**Sphingolipids in human A549 lung cancer cells treated with increasing doses of fumonisin B1**

Human A549 non-small cell lung cancer cells were grown for 24 hours with vehicle or with 2, 5 or 10 µM fumonisin B1. Fumonisin B1 is a fungal mycotoxin that resembles sphingoid bases and inhibits the ceramide synthases, which attach fatty acyl chains to sphinganine and sphingosine. It is usually described as inhibiting all of these isozymes alike, but this study reports that its effect differs among them. The medium contained 13C-labelled serine and glycine, which feed the first step of de novo sphingolipid synthesis. Ceramides, sphingomyelins and free sphingoid bases were measured by reversed-phase LC-MS.

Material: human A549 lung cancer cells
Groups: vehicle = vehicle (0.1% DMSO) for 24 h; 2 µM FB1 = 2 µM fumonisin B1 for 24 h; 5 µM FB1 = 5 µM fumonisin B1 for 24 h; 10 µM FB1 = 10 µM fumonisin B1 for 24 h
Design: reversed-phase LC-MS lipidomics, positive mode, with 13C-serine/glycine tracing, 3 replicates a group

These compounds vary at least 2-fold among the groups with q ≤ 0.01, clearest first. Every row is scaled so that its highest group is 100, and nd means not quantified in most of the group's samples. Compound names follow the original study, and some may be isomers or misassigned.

Cer 18:1;O2/16:0  vehicle = 100, 2 µM FB1 = 57, 5 µM FB1 = 28, 10 µM FB1 = 1
Cer 18:1;O2/23:0  vehicle = 91, 2 µM FB1 = 100, 5 µM FB1 = 91, 10 µM FB1 = 36
Cer 18:1;O2/22:0  vehicle = 82, 2 µM FB1 = 100, 5 µM FB1 = 88, 10 µM FB1 = 42
Cer 18:1;O2/24:1  vehicle = 99, 2 µM FB1 = 100, 5 µM FB1 = 97, 10 µM FB1 = 43
SM 32:1;O2  vehicle = 87, 2 µM FB1 = 100, 5 µM FB1 = 81, 10 µM FB1 = 40
SM 34:1;O2  vehicle = 100, 2 µM FB1 = 93, 5 µM FB1 = 78, 10 µM FB1 = 45
Cer 18:1;O2/24:0  vehicle = 88, 2 µM FB1 = 100, 5 µM FB1 = 90, 10 µM FB1 = 45
SM 35:1;O2  vehicle = 98, 2 µM FB1 = 100, 5 µM FB1 = 71, 10 µM FB1 = 41
SPB 18:1;O2  vehicle = 49, 2 µM FB1 = 62, 5 µM FB1 = 65, 10 µM FB1 = 100

Ceramide with a 16:0 acyl chain on a sphingosine backbone declines steadily with dose and is nearly gone at 10 µM. Very-long-chain ceramides (22:0, 23:0, 24:0, 24:1) hold near their highest levels at 2 and 5 µM and drop only at 10 µM, which points to uneven sensitivity among ceramide synthase isozymes. The free sphingoid base SPB 18:1 (sphingosine) is highest at 10 µM, consistent with bases building up when their acylation is blocked.